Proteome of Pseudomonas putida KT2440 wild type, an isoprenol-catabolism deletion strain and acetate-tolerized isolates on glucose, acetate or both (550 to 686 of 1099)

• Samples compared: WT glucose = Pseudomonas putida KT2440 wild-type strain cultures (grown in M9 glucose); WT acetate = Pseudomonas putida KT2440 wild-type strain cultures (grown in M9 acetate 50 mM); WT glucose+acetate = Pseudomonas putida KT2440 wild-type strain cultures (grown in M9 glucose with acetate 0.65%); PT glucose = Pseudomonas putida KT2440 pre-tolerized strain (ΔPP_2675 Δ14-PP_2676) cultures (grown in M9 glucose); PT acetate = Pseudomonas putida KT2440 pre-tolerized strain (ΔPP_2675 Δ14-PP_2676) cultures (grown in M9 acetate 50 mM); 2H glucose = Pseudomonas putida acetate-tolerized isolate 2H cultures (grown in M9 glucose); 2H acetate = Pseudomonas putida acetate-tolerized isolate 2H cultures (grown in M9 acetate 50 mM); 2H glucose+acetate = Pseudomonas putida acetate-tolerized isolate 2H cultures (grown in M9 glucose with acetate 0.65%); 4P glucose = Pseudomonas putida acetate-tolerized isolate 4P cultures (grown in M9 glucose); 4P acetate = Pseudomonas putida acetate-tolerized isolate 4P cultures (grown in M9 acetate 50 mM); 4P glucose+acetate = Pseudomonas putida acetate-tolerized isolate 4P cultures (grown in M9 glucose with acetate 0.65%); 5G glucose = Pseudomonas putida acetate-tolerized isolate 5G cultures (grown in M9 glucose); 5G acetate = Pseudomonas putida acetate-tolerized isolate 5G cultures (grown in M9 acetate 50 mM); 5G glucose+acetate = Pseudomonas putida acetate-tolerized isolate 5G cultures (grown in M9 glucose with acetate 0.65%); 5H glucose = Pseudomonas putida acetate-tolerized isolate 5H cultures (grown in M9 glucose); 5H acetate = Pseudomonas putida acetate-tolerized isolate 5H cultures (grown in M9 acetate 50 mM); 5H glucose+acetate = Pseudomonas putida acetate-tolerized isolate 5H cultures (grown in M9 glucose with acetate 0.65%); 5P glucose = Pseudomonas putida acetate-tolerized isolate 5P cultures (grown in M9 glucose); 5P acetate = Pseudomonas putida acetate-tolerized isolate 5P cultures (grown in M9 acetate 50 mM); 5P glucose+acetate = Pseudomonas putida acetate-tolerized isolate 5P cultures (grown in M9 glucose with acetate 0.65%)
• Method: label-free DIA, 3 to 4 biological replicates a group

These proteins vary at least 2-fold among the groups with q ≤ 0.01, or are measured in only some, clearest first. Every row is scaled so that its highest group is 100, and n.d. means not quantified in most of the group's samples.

gene,accession,protein,WT glucose,WT acetate,WT glucose+acetate,PT glucose,PT acetate,2H glucose,2H acetate,2H glucose+acetate,4P glucose,4P acetate,4P glucose+acetate,5G glucose,5G acetate,5G glucose+acetate,5H glucose,5H acetate,5H glucose+acetate,5P glucose,5P acetate,5P glucose+acetate
PP_2945,Q88IQ4,Sensor histidine kinase/response regulator,n.d.,61,n.d.,20,100,n.d.,n.d.,15,10,23,15,n.d.,n.d.,24,11,15,19,19,17,15
PP_1761,Q88M14,Sensory box protein/GGDEF family protein,3,30,6,10,100,4,16,14,14,17,11,5,9,10,15,10,10,8,67,20
PP_1058,Q88NZ5,peptidoglycan glycosyltransferase,n.d.,22,n.d.,75,73,n.d.,100,51,n.d.,91,93,3,68,62,15,55,59,n.d.,17,40
PP_0318,Q88R16,DUF904 domain-containing protein,93,n.d.,100,27,n.d.,29,6,26,22,36,6,63,n.d.,n.d.,26,4,n.d.,54,9,n.d.
nuoH,Q88FH1,NADH-quinone oxidoreductase subunit H,21,70,41,28,45,32,64,51,37,49,62,25,68,62,17,100,44,34,38,73
sdhC,Q88FA5,"Succinate dehydrogenase, cytochrome b556 subunit",45,67,77,34,50,48,75,69,68,74,70,27,73,71,39,100,73,43,58,59
petB,Q88N94,Cytochrome b,43,90,54,26,42,37,81,74,40,79,78,25,62,74,30,73,93,36,55,100
PP_3441,Q88HB9,Uncharacterized protein,20,38,27,40,100,26,24,27,35,25,20,20,27,24,24,21,14,23,22,18
pdxJ,Q88MY2,Pyridoxine 5'-phosphate synthase,28,100,28,48,48,40,78,22,17,88,48,17,75,56,21,47,62,39,74,73
PP_3825,Q88GA0,DUF1883 domain-containing protein,31,43,59,27,46,41,77,63,43,68,62,34,100,72,41,4,82,27,82,71
PP_5174,Q88CK6,"Efflux membrane fusion protein, RND family",10,100,18,51,93,11,26,23,10,23,56,22,28,15,31,14,62,10,46,59
purB,Q88FR7,Adenylosuccinate lyase,100,79,93,63,47,89,84,63,88,79,61,99,91,57,99,81,57,86,88,62
PP_3765,Q88GF9,"Transcriptional regulator MvaT, P16 subunit, putative",43,93,51,51,100,41,65,65,37,55,71,41,66,79,40,65,78,42,79,79
fruK,Q88PQ4,Phosphofructokinase,47,21,4,73,28,44,34,n.d.,44,n.d.,29,100,n.d.,40,86,6,17,36,n.d.,70
PP_2436,Q88K55,"Transcriptional regulator, LysR family",45,95,43,24,94,64,100,8,73,83,26,63,78,26,95,90,22,59,67,34
nspC,Q88IS0,Carboxynorspermidine/carboxyspermidine decarboxylase,100,58,72,62,32,75,73,63,86,78,56,98,73,36,97,82,38,85,71,49
PP_1184,Q88NM3,Dienelactone hydrolase family protein,39,26,n.d.,77,42,34,13,11,43,n.d.,26,100,55,24,93,17,39,40,20,19
PP_5118,Q88CR2,"Thiosulfate sulfurtransferase, putative",90,50,55,91,65,70,45,87,72,61,84,70,73,100,70,60,93,66,22,85
rpmC,Q88QM7,Large ribosomal subunit protein uL29,100,34,99,73,59,97,71,56,100,65,54,95,81,46,95,86,49,85,79,44
gltB,Q88CV4,"Glutamate synthase, large subunit",64,39,83,56,37,88,58,65,100,59,57,81,56,54,77,67,54,92,46,59
nuoL,Q88FG7,"NADH dehydrogenase I, L subunit",n.d.,49,31,23,n.d.,35,89,49,26,86,58,21,76,41,20,93,82,23,31,100
fadB1x,Q88KS2,Enoyl-CoA hydratase/isomerase FadB1x,49,91,51,73,100,39,64,58,48,65,68,52,48,81,47,54,72,50,63,68
prlC,Q88RN3,Oligopeptidase A,50,68,75,50,63,50,67,76,47,62,87,44,72,100,40,68,96,52,57,91
PP_1266,Q88NE6,"Fusaric acid resistance protein, putative",n.d.,10,58,n.d.,17,n.d.,24,82,n.d.,59,63,n.d.,64,94,n.d.,65,100,n.d.,40,92
PP_1207,Q88NK0,HIT domain-containing protein,73,n.d.,35,81,16,73,14,29,100,24,32,79,29,32,75,27,51,67,n.d.,13
PP_1964,Q88LG8,"Deoxynucleotide monophosphate kinase, putative",60,n.d.,20,49,20,78,25,36,68,19,69,80,57,61,100,44,44,59,n.d.,41
PP_1958,Q88LH4,Uncharacterized protein,52,70,74,100,74,78,42,84,73,48,98,n.d.,n.d.,26,20,n.d.,32,90,39,84
rplN,Q88QM5,Large ribosomal subunit protein uL14,86,73,75,62,44,88,89,64,86,89,59,92,94,52,94,100,54,89,83,71
rplQ,Q88QL0,Large ribosomal subunit protein bL17,79,62,73,58,37,100,83,55,76,79,58,82,85,45,88,79,45,96,83,73
PP_0570,Q88QC4,"Extracellular protein, putative",36,89,63,60,100,48,81,76,49,80,85,41,64,77,52,80,85,32,62,70
PP_2853,Q88IZ6,Transporter,n.d.,100,n.d.,23,70,n.d.,44,10,n.d.,34,52,8,39,34,10,36,36,15,22,42
tauD,Q88RA3,Alpha-ketoglutarate-dependent taurine dioxygenase,40,15,100,6,18,34,30,62,38,14,62,39,36,37,38,15,34,38,34,55
engB,Q88RK5,Probable GTP-binding protein EngB,38,28,29,49,14,56,24,62,37,23,70,66,100,78,56,80,78,40,32,96
ccoP-2,Q88F41,Cbb3-type cytochrome c oxidase subunit,21,63,49,47,100,42,53,57,45,53,46,31,65,57,46,53,46,45,55,42
PP_5207,Q88CH4,"ABC transporter, ATP-binding protein/permease protein, putative",15,33,100,31,35,44,39,72,29,42,79,18,48,61,13,71,64,26,49,80
PP_3107,Q88I92,DUF1795 domain-containing protein,45,32,45,48,55,36,48,48,35,36,60,53,64,95,59,64,100,31,36,59
rpsB,Q88MI0,Small ribosomal subunit protein uS2,93,77,79,63,47,88,93,64,81,93,63,100,98,54,99,87,59,94,94,72
PP_1668,Q88MA6,DnaA family protein,100,22,82,59,12,71,82,63,15,72,66,18,88,66,30,94,66,86,5,68
nfuA,Q88KB2,Fe/S biogenesis protein NfuA,89,84,76,91,85,100,41,88,96,74,63,92,62,81,94,64,76,71,72,20
PP_3693,Q88GM8,"Transcriptional regulator MvaT, P16 subunit, putative",68,70,64,70,100,48,53,53,60,49,45,36,35,41,45,38,47,50,52,46
PP_3156,Q88I45,Universal stress protein family,4,6,97,29,46,51,5,100,69,5,43,43,40,83,30,64,56,49,30,6
groES,Q88N56,Co-chaperonin GroES,92,100,64,84,74,99,75,64,81,77,50,65,64,58,63,63,52,72,74,40
gacA,Q88FJ6,DNA-binding response regulator GacA,100,6,86,91,73,68,25,82,94,65,86,35,27,86,27,69,96,70,n.d.,98
PP_3530,Q88H35,S-ureidoglycine aminohydrolase,40,84,71,37,90,29,98,46,27,94,53,29,95,58,45,89,58,33,100,63
anr,Q88F34,Transcriptional regulator Anr,100,29,90,85,46,94,65,78,76,68,73,76,77,64,79,68,72,88,48,81
rpsI,Q88N96,Small ribosomal subunit protein uS9,88,84,76,62,48,91,96,65,81,86,62,94,97,51,100,87,53,96,93,67
trmA,Q88E14,tRNA/tmRNA (uracil-C(5))-methyltransferase,56,32,100,36,40,64,63,72,84,23,47,96,60,16,82,49,44,86,60,59
PP_3155,Q88I46,"Outer membrane ferric siderophore receptor, putative",54,47,54,83,78,65,52,12,84,70,4,98,52,46,100,64,37,80,73,n.d.
fliS,Q88ES8,Flagellar biosynthetis protein FliS,94,100,58,37,31,68,53,36,53,38,31,n.d.,n.d.,n.d.,n.d.,n.d.,n.d.,18,27,9
PP_3126,Q88I75,"Polysaccharide export protein, putative",n.d.,63,n.d.,59,100,41,7,n.d.,40,9,11,92,68,53,68,54,11,22,7,9
sbcC,Q88LB1,Exonuclease SbcC,25,15,78,29,22,73,51,50,74,57,75,45,53,33,50,100,33,61,42,23
PP_5391,Q88BZ2,Uncharacterized protein,20,53,16,29,47,9,49,45,22,30,59,23,47,100,22,42,86,11,18,51
phoP,Q88NM1,Transcriptional regulatory protein PhoP,60,47,94,49,45,50,35,97,15,50,98,52,69,81,49,66,100,68,34,88
PP_2583,Q88JR6,"Acetyltransferase, GNAT family",100,33,43,82,29,62,21,66,55,19,80,75,43,57,93,31,60,56,17,91
PP_0426,Q88QR2,"Membrane protein, putative",15,47,n.d.,25,61,33,86,54,30,100,99,18,75,62,20,86,60,26,31,67
PP_2900,Q88IU9,Fe2+ zn2+ uptake regulation protein,35,75,38,12,52,n.d.,80,35,n.d.,78,35,n.d.,30,29,n.d.,32,40,n.d.,100,n.d.
exbD,Q88C76,"Ferric siderophore transport system, inner membrane protein ExbD",43,25,59,67,100,61,34,10,22,64,15,20,24,21,25,25,25,22,42,8
bolA,Q88M18,BolA protein,77,n.d.,15,100,21,55,8,48,57,n.d.,61,10,n.d.,62,63,n.d.,42,73,13,82
PP_4460,Q88EK2,"Transcriptional regulator, LysR family",17,100,17,32,67,20,90,48,41,85,41,17,55,37,17,63,53,20,47,81
dbpA,Q88D75,ATP-dependent RNA helicase DbpA,61,24,77,53,39,80,56,56,100,72,62,81,67,60,81,58,58,78,53,72
PP_3364,Q88HJ2,Response regulator,n.d.,49,20,25,67,4,47,49,41,27,56,8,40,78,16,22,97,23,27,100
hflC,Q88DD6,Protein HflC,48,100,63,51,83,47,72,64,44,78,67,48,67,62,47,73,69,47,83,65
PP_2233,Q88KQ7,"Hydrolase, isochorismatase family",25,11,21,100,84,47,40,66,30,21,57,51,29,76,44,15,57,27,10,50
amgK,Q88QT3,N-acetylmuramate/N-acetylglucosamine kinase,96,13,64,79,54,100,63,43,77,59,75,64,73,61,78,56,69,78,34,82
PP_0574,Q88QC0,"DNA-binding response regulator, LuxR family",39,100,35,53,60,30,88,43,64,92,42,8,39,44,9,38,41,42,52,79
rplK,Q88QP5,Large ribosomal subunit protein uL11,84,64,95,66,51,87,71,62,100,70,51,87,66,46,81,71,45,89,88,54
rpsC,Q88QM9,Small ribosomal subunit protein uS3,81,69,76,63,50,90,76,68,100,77,54,88,73,47,86,79,46,88,85,53
PP_4657,Q88E11,"Metallopeptidase, zinc binding",19,100,29,61,86,17,42,78,50,57,74,25,70,74,48,88,82,44,46,75
PP_1793,Q88LY3,"Glycosyl transferase, group 2 family protein",34,54,55,68,65,69,74,35,100,65,51,54,51,21,46,52,28,66,64,52
mcpG,Q88N45,Methyl-accepting chemotaxis protein McpG,77,84,93,34,69,62,100,80,37,88,87,n.d.,n.d.,n.d.,n.d.,n.d.,n.d.,64,72,85
PP_4041,Q88FP8,Glycoside hydrolase,n.d.,18,n.d.,13,77,n.d.,n.d.,49,n.d.,39,82,n.d.,23,74,4,55,82,n.d.,28,100
murD,Q88N78,UDP-N-acetylmuramoylalanine--D-glutamate ligase,49,22,35,76,82,53,75,81,31,87,97,60,93,90,69,85,98,49,56,100
oprH,Q88NM2,Outer membrane protein H1,20,100,38,31,41,49,71,57,33,57,70,43,63,52,36,76,63,37,50,67
fadB2x,Q88KS5,3-hydroxyacyl-CoA dehydrogenase FadB2x,19,100,n.d.,10,87,n.d.,62,8,12,76,8,16,60,12,14,15,12,21,50,8
PP_2103,Q88L32,Uncharacterized protein,n.d.,66,n.d.,60,100,n.d.,24,43,n.d.,62,32,n.d.,n.d.,n.d.,8,16,n.d.,n.d.,20,n.d.
PP_3782,Q88GE2,Carrier domain-containing protein,60,n.d.,26,100,19,45,n.d.,45,53,18,43,28,n.d.,n.d.,23,n.d.,n.d.,61,n.d.,29
opgH,Q88D04,Glucans biosynthesis glucosyltransferase H,45,50,31,67,74,38,100,33,40,83,28,35,43,14,29,81,22,46,72,25
PP_3014,Q88II5,Lipoprotein,n.d.,n.d.,4,n.d.,17,n.d.,70,81,n.d.,5,70,n.d.,7,100,n.d.,9,86,n.d.,6,88
rplV,Q88QN0,Large ribosomal subunit protein uL22,92,74,79,64,43,93,90,61,78,88,65,95,92,53,100,91,60,87,89,77
cadA-2,Q88CP1,Cadmium translocating P-type ATPase,34,84,39,70,84,25,84,79,43,93,63,34,82,76,38,95,100,48,67,75
fusA,Q88QN8,Elongation factor G 1,69,48,66,56,52,86,66,53,100,63,49,67,69,44,68,75,44,82,61,49
mexT,Q88J23,Transcriptional regulator MexT,46,78,73,69,88,45,93,61,31,84,94,11,64,90,48,77,100,43,77,69
rplM,Q88N97,Large ribosomal subunit protein uL13,94,62,79,68,44,87,81,56,89,78,64,94,87,50,100,88,60,82,91,72
greA,Q88DU7,Transcription elongation factor GreA,100,46,24,65,31,79,37,41,45,40,55,65,52,65,69,43,53,54,26,42
potF-2,Q88CJ9,"Putrescine ABC transporter, periplasmic putrescine-binding protein",84,56,32,100,86,84,42,47,95,52,51,76,67,56,77,63,49,83,50,64
rpsA,Q88M03,30S ribosomal protein S1,89,69,87,67,62,98,71,61,86,69,49,100,76,53,86,69,51,87,81,56
zapE,Q88NA0,Cell division protein ZapE,90,30,77,64,24,98,60,53,97,95,82,99,88,52,100,96,79,74,75,75
xdhA,Q88F21,"Xanthine dehydrogenase, XdhA subunit",n.d.,100,n.d.,7,45,n.d.,76,n.d.,n.d.,68,6,n.d.,n.d.,n.d.,n.d.,9,n.d.,n.d.,26,n.d.
pyrF,Q88LW2,Orotidine 5'-phosphate decarboxylase,82,39,72,60,36,92,59,70,87,66,70,100,82,78,91,76,71,67,53,60
prpB,Q88KF6,2-methylisocitrate lyase,48,65,57,58,78,40,56,55,36,71,56,75,89,97,53,100,89,48,70,63
PP_1013,Q88P40,Histidine kinase,28,7,30,30,15,50,n.d.,27,65,n.d.,13,100,n.d.,n.d.,82,n.d.,7,52,n.d.,n.d.
PP_1826,Q88LV1,"Hydrolase, isochorismatase family",66,27,43,40,38,76,70,68,56,57,77,88,100,99,77,71,97,69,48,88
hpd,Q88HC7,4-hydroxyphenylpyruvate dioxygenase,29,100,48,31,69,14,53,32,21,52,28,34,52,47,32,45,31,34,51,25
ccoN-1,Q88F49,"Cytochrome c oxidase, cbb3-type, subunit I",82,91,92,30,25,31,98,100,59,87,89,30,78,79,16,92,79,66,31,80
metF,Q88D51,Methylenetetrahydrofolate reductase,72,52,60,100,62,60,54,69,62,55,65,65,52,50,63,53,44,70,58,71
ndh,Q88Q70,NADH dehydrogenase,32,93,47,33,41,49,75,75,64,74,70,64,94,94,76,97,100,58,67,62
PP_5279,Q88CA2,(S)-ureidoglycine aminohydrolase cupin domain-containing protein,76,63,11,79,48,84,9,52,85,40,63,83,48,67,100,56,62,81,18,56
PP_4363,Q88EU0,Sensor histidine kinase/response regulator,54,74,32,63,83,68,3,70,100,35,42,32,45,47,32,45,23,60,25,49
PP_0188,Q88RE3,"Uroporphyrin-III C-methyltransferase, putative",58,100,55,63,87,59,63,73,35,61,62,57,59,79,57,50,72,40,72,66
PP_4817,Q88DK8,MaoC domain protein,18,17,14,50,54,19,18,55,40,20,76,32,81,98,51,55,100,18,n.d.,87
PP_4212,Q88F86,Pyoverdine biosynthesis related protein,n.d.,73,61,n.d.,34,33,95,40,43,100,52,15,27,40,39,66,36,n.d.,86,n.d.
rbsB,Q88K38,"Ribose ABC transporter, periplasmic ribose-binding protein",79,95,25,63,81,54,38,30,13,55,19,96,52,24,100,52,31,39,41,30
PP_2364,Q88KC6,Peptidase M14 domain-containing protein,54,79,23,90,100,97,89,32,87,74,38,48,70,36,63,91,36,65,72,42
apaG,Q88QT7,Protein ApaG,84,34,50,75,38,60,20,71,79,39,45,67,41,57,100,27,51,83,25,78
PP_2130,Q88L07,"Soluble lytic transglycosylase, putative",41,64,54,75,100,40,88,75,31,79,83,63,59,83,55,57,79,41,87,94
codA,Q88I13,Cytosine deaminase,57,100,58,59,80,13,51,41,38,58,77,25,14,56,43,34,73,26,65,71
PP_5232,Q88CE9,Transcriptional regulator SutA RNAP-binding domain-containing protein,100,52,31,62,39,56,51,43,44,54,39,58,54,71,58,42,49,36,23,28
PP_5067,Q88CW3,"Potassium efflux system protein KefA, putative",34,26,44,95,55,81,43,51,100,39,44,35,36,19,30,64,28,53,26,42
PP_5231,Q88CF0,"Hydrolase, haloacid dehalogenase-like family",93,28,25,80,27,82,31,80,50,42,72,39,79,74,80,39,76,79,16,100
PP_2105,Q88L30,DUF883 domain-containing protein,38,84,41,66,100,49,55,58,52,54,69,46,50,70,49,54,62,49,47,74
cpoB,P0A130,Cell division coordinator CpoB,64,100,29,82,53,28,40,54,56,59,27,82,18,38,35,33,18,22,30,12
PP_5070,Q88CW0,ParA family protein,48,22,36,100,57,32,16,53,45,25,60,36,30,79,42,37,72,56,21,82
PP_4311,Q88EY9,"D-amino acid dehydrogenase, small subunit, putative",n.d.,41,55,100,62,n.d.,34,43,89,25,35,n.d.,19,29,n.d.,20,36,n.d.,47,51
oprC,Q88DI7,Outer membrane copper receptor OprC,n.d.,24,n.d.,n.d.,n.d.,6,n.d.,n.d.,n.d.,75,81,n.d.,n.d.,n.d.,n.d.,n.d.,61,n.d.,100,70
PP_3798,Q88GC6,Thiamine pyrophosphate-binding protein,19,93,51,n.d.,69,19,63,40,n.d.,100,24,28,56,36,n.d.,49,39,n.d.,88,17
fliF,Q88ET4,Flagellar M-ring protein,52,n.d.,41,20,100,77,5,20,99,6,5,n.d.,n.d.,n.d.,n.d.,n.d.,n.d.,16,4,5
PP_2016,Q88LB9,DUF2797 domain-containing protein,67,n.d.,100,62,19,49,17,49,n.d.,9,74,72,16,44,63,16,n.d.,75,12,50
bfr,Q88NX1,Ferroxidase,40,67,30,70,44,54,59,80,44,66,88,87,100,89,91,97,92,54,56,70
PP_4824,Q88DK1,Sensor histidine kinase/response regulator,12,71,36,27,80,21,70,85,16,82,100,24,74,36,14,98,44,51,38,35
nhaA2,Q88FW9,Na(+)/H(+) antiporter NhaA 2,15,56,93,n.d.,57,11,67,100,44,53,84,29,52,76,n.d.,50,78,32,57,80
ribA,Q88QH1,GTP cyclohydrolase-2,93,34,83,86,50,81,55,70,100,61,68,81,69,64,86,68,66,93,60,63
amn,Q88DP5,AMP nucleosidase,62,100,72,77,80,53,81,75,60,75,68,44,53,62,49,63,63,69,75,71
ptsN,Q88PA0,"Phosphotransferase system, nitrogen regulatory IIA protein",69,n.d.,28,70,24,58,n.d.,36,59,n.d.,33,100,n.d.,73,79,21,51,51,n.d.,27
bkdB,Q88EQ0,"2-oxoisovalerate dehydrogenase, lipoamide acyltransferase component",14,93,26,23,31,28,21,29,17,36,30,80,100,87,79,99,73,21,30,14
PP_0747,Q88PV1,"Hypoxanthine phosphoribosyltransferase, putative",78,4,70,31,13,80,55,78,80,49,61,90,84,85,100,64,80,80,45,63
ttcA,Q88MD2,tRNA-cytidine(32) 2-sulfurtransferase,76,21,44,46,25,70,56,37,40,81,38,77,66,39,100,62,22,57,93,58
hutH,Q88CZ7,Histidine ammonia-lyase,29,100,4,7,5,9,7,n.d.,57,46,n.d.,77,50,n.d.,38,n.d.,n.d.,97,79,n.d.
fruR,Q88PQ6,Fructose transport system repressor FruR,59,86,93,47,78,62,90,93,63,77,84,59,96,85,55,100,85,57,87,96
fadD,Q88EB7,Long-chain-fatty-acid-CoA ligase,54,100,41,48,75,68,75,43,86,82,40,56,57,40,60,73,40,60,75,38
ispE,Q88PX5,4-diphosphocytidyl-2-C-methyl-D-erythritol kinase,13,n.d.,74,39,n.d.,n.d.,22,66,17,11,82,39,36,97,19,15,100,21,n.d.,45
nrdA,Q88NM8,Ribonucleoside-diphosphate reductase,73,90,66,57,61,88,84,55,100,78,52,81,68,49,73,75,48,93,78,52
PP_4642,Q88E26,Cyclic diguanosine monophosphate-binding protein,100,8,86,94,63,61,65,77,78,63,48,47,40,83,64,46,69,80,n.d.,68
htpX,Q88LQ8,Protease HtpX,5,100,41,n.d.,10,6,n.d.,8,5,18,15,28,5,7,13,14,8,6,11,19
pgk,Q88D64,Phosphoglycerate kinase,100,38,78,84,62,92,61,69,90,68,65,98,87,71,98,68,75,90,56,71
acsA2,Q88DW6,Acetyl-coenzyme A synthetase 2,13,17,21,4,34,12,97,17,15,97,9,8,15,26,21,100,23,9,12,29
ihfA,P0A126,Integration host factor subunit alpha,49,100,44,69,80,37,40,63,40,41,60,40,44,68,39,47,71,38,46,94
arsC-1,Q88MC8,Arsenate reductase,100,n.d.,8,36,n.d.,64,19,32,23,n.d.,92,28,4,50,63,n.d.,44,11,n.d.,27